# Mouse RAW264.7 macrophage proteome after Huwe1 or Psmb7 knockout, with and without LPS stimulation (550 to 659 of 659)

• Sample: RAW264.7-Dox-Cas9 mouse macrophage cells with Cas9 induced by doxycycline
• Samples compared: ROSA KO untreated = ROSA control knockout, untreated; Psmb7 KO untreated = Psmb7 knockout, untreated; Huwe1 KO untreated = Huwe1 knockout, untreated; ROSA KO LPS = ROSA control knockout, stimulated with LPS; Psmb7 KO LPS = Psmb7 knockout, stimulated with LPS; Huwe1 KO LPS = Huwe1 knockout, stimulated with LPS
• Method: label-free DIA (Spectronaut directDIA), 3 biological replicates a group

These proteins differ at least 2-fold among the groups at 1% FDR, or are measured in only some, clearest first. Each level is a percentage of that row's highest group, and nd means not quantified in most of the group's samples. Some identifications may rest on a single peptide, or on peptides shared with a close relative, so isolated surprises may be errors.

symbol	description	ROSA KO untreated	Psmb7 KO untreated	Huwe1 KO untreated	ROSA KO LPS	Psmb7 KO LPS	Huwe1 KO LPS
Elf2	ETS-related transcription factor Elf-2	100	92	96	35	41	49
Trappc13	Trafficking protein particle complex subunit 13	84	100	67	41	70	53
Zc3h12c	Probable ribonuclease ZC3H12C	84	100	87	38	95	62
Scarb1	Scavenger receptor class B member 1	100	63	70	64	46	58
Bcar3	Breast cancer anti-estrogen resistance protein 3 homolog	47	52	40	100	75	87
Mtif2	Translation initiation factor IF-2, mitochondrial	100	98	62	64	45	42
Ptpn18	Tyrosine-protein phosphatase non-receptor type 18	100	82	75	45	57	54
Milr1	Allergin-1	61	47	58	100	65	89
Mtg1	Mitochondrial ribosome-associated GTPase 1	100	95	31	73	59	59
Melk	Maternal embryonic leucine zipper kinase	100	86	98	33	56	50
Kctd9	BTB/POZ domain-containing protein KCTD9	47	97	34	49	100	32
Tab2	TGF-beta-activated kinase 1 and MAP3K7-binding protein 2	100	76	66	39	47	43
Lst1	Leukocyte-specific transcript 1 protein	60	39	40	100	60	99
Abi3	ABI gene family member 3	100	88	67	31	56	41
Dnase2	Deoxyribonuclease-2-alpha	100	75	98	61	46	51
Il2rg	Cytokine receptor common subunit gamma	100	56	68	72	48	76
Arhgap5	Rho GTPase-activating protein 5	100	93	80	55	43	62
Fiz1	Flt3-interacting zinc finger protein 1	57	77	100	43	63	82
Tal1	T-cell acute lymphocytic leukemia protein 1 homolog	74	85	100	50	58	61
Mtch1	Mitochondrial carrier homolog 1	100	74	52	42	42	44
Krcc1	Lysine-rich coiled-coil protein 1	38	63	56	100	85	86
Man1c1	alpha-1,2-Mannosidase	100	75	76	75	36	63
Tlr9	Toll-like receptor 9	42	51	58	100	75	84
Eif2ak3	Eukaryotic translation initiation factor 2-alpha kinase 3	100	88	76	61	48	49
Fcer1g	High affinity immunoglobulin epsilon receptor subunit gamma	48	38	50	100	60	94
Gtse1	G2 and S phase-expressed protein 1	67	100	83	46	79	45
Dcaf15	DDB1- and CUL4-associated factor 15	93	100	80	53	66	50
Pbx3/Pbx2	Pre-B-cell leukemia transcription factor 3	99	100	99	49	59	51
Raet1a	Retinoic acid early-inducible protein 1-alpha	100	55	65	69	45	57
Baz2b	Bromodomain adjacent to zinc finger domain protein 2B	45	78	67	78	100	94
Bacc1	BPTF-associated chromatin complex component 1	100	80	84	48	52	55
Nsmce3	Non-structural maintenance of chromosomes element 3 homolog	100	69	82	41	38	35
Mrpl3	Large ribosomal subunit protein uL3m	98	81	100	73	42	44
Diaph3	Protein diaphanous homolog 3	71	100	84	54	83	37
Dda1	DET1- and DDB1-associated protein 1	41	100	35	34	63	35
Tet2	Methylcytosine dioxygenase TET2	100	45	54	99	53	95
Myadm	Myeloid-associated differentiation marker	100	62	62	89	46	86
Blnk	B-cell linker protein	69	100	77	43	89	53
Brd1	Bromodomain-containing protein 1	81	75	100	49	45	71
Hspa1l	Heat shock 70 kDa protein 1-like	56	78	49	76	100	82
Recql4	ATP-dependent DNA helicase Q4	100	62	77	72	47	40
Itgal	Integrin alpha-L	51	48	41	100	69	76
Tsen34	tRNA-splicing endonuclease subunit Sen34	77	100	89	50	72	50
Aff1	AF4/FMR2 family member 1	48	90	52	69	100	65
H2-Q4	Histocompatibility 2, Q region locus 4	50	42	47	76	59	100
Dtx2	Probable E3 ubiquitin-protein ligase DTX2	40	59	51	81	100	75
Gmnn	Geminin	100	89	91	36	37	36
Zfand1	AN1-type zinc finger protein 1	100	97	91	47	74	69
Wwox	WW domain-containing oxidoreductase	100	78	57	74	65	49
Fam241a	Uncharacterized protein FAM241A	40	35	41	100	58	51
Zfp334	Zinc finger protein 334	43	100	41	45	62	36
Cdkn2d	Cyclin-dependent kinase 4 inhibitor D	69	100	53	47	85	62
Thap4	Peroxynitrite isomerase THAP4	48	80	100	48	83	85
Rpl21	Large ribosomal subunit protein eL21	100	74	64	55	46	61
Cdc20	Cell division cycle protein 20 homolog	100	83	93	46	52	49
Rin2	Ras and Rab interactor 2	86	100	91	51	68	48
Parp2	Poly [ADP-ribose] polymerase 2	81	65	100	50	37	43
Rpp25l	Ribonuclease P protein subunit p25-like protein	92	100	92	50	52	83
Actr10	Actin-related protein 10	63	91	54	56	100	50
Tmem41b	Transmembrane protein 41B	80	74	68	100	90	41
Cbx6	Chromobox protein homolog 6	82	70	100	42	46	99
Cd68	Macrosialin	100	73	62	55	48	45
Mars2	Methionine--tRNA ligase, mitochondrial	100	70	78	71	49	59
Slc35c2	Solute carrier family 35 member C2	100	80	98	77	66	49
Uqcr11	Cytochrome b-c1 complex subunit 10	100	76	63	51	43	47
Crip1	Cysteine-rich protein 1	98	100	75	44	57	44
Apbb2	Amyloid beta precursor protein binding family B member 2	100	90	62	46	83	46
Ubn2	Ubinuclein-2	95	100	89	63	88	48
Pex7	Peroxisomal targeting signal 2 receptor	93	100	81	57	68	47
Notch2	Neurogenic locus notch homolog protein 2	62	58	45	96	100	61
Ccna2	Cyclin-A2	97	71	100	40	47	60
Atrn	Attractin	100	71	90	87	49	90
Dnaaf10	Dynein axonemal assembly factor 10	75	100	96	48	71	74
Gins2	DNA replication complex GINS protein PSF2	100	91	91	49	53	53
Rras2	Ras-related protein R-Ras2	100	67	79	69	49	79
Pou2f2	POU domain, class 2, transcription factor 2	49	52	48	87	77	100
Ankrd39	Ankyrin repeat domain-containing protein 39	83	100	76	39	71	71
Arrb1	Beta-arrestin-1	100	99	76	49	60	56
Taf1b	TATA box-binding protein-associated factor RNA polymerase I subunit B	44	79	100	76	80	84
Gpr107	Protein GPR107	60	100	68	45	46	45
Tmem144	Transmembrane protein 144	100	89	79	64	63	48
Llph	Protein LLP homolog	42	66	59	89	100	68
Kmt2a	Histone-lysine N-methyltransferase 2A	49	91	83	52	100	58
Tcf12	Transcription factor 12	72	100	78	49	78	52
Tfe3	Transcription factor E3	89	84	73	66	100	42
Bphl	Serine hydrolase BPHL	89	100	78	67	63	50
Iftap	Intraflagellar transport-associated protein	73	94	70	85	100	46
Cox19	Cytochrome c oxidase assembly protein COX19	61	43	56	100	81	81
Casp2	Caspase-2	100	76	79	57	62	45
Trim65	E3 ubiquitin-protein ligase TRIM65	100	82	84	56	57	44
Fosl2	Fos-related antigen 2	47	92	53	63	100	81
Sdhd	Succinate dehydrogenase [ubiquinone] cytochrome b small subunit, mitochondrial	97	100	69	62	53	49
Alg11	GDP-Man:Man(3)GlcNAc(2)-PP-Dol alpha-1,2-mannosyltransferase	100	82	57	62	45	57
Angel2	Protein angel homolog 2	100	90	96	85	80	43
Rcc1l	RCC1-like G exchanging factor-like protein	100	62	68	80	47	64
Tor1aip2	Torsin-1A-interacting protein 2	64	61	48	100	69	82
Slc29a1	Equilibrative nucleoside transporter 1	96	76	100	61	49	58
Sh2b1	SH2B adapter protein 1	47	72	72	77	100	76
Ccndbp1	Cyclin-D1-binding protein 1	50	89	63	66	100	85
Ppm1h	Protein phosphatase 1H	100	75	65	47	51	50
Epg5	Ectopic P granules protein 5 homolog	86	100	72	49	71	70
Nradd	Death domain-containing membrane protein NRADD	49	61	64	96	100	82
Mrpl14	Large ribosomal subunit protein uL14m	100	52	57	59	50	47
Lrrc20	Leucine-rich repeat-containing protein 20	95	100	88	49	63	54
Tpmt	Thiopurine S-methyltransferase	100	79	57	52	61	48
Vps37c	Vacuolar protein sorting-associated protein 37C	49	53	51	83	100	76
Mrpl43	Large ribosomal subunit protein mL43	100	75	81	61	49	53
Slc38a2	Sodium-coupled neutral amino acid symporter 2	89	48	62	100	65	74
Dapp1	Dual adapter for phosphotyrosine and 3-phosphotyrosine and 3-phosphoinositide	49	94	51	52	100	55
Ccdc174	Coiled-coil domain-containing protein 174	68	100	52	53	85	50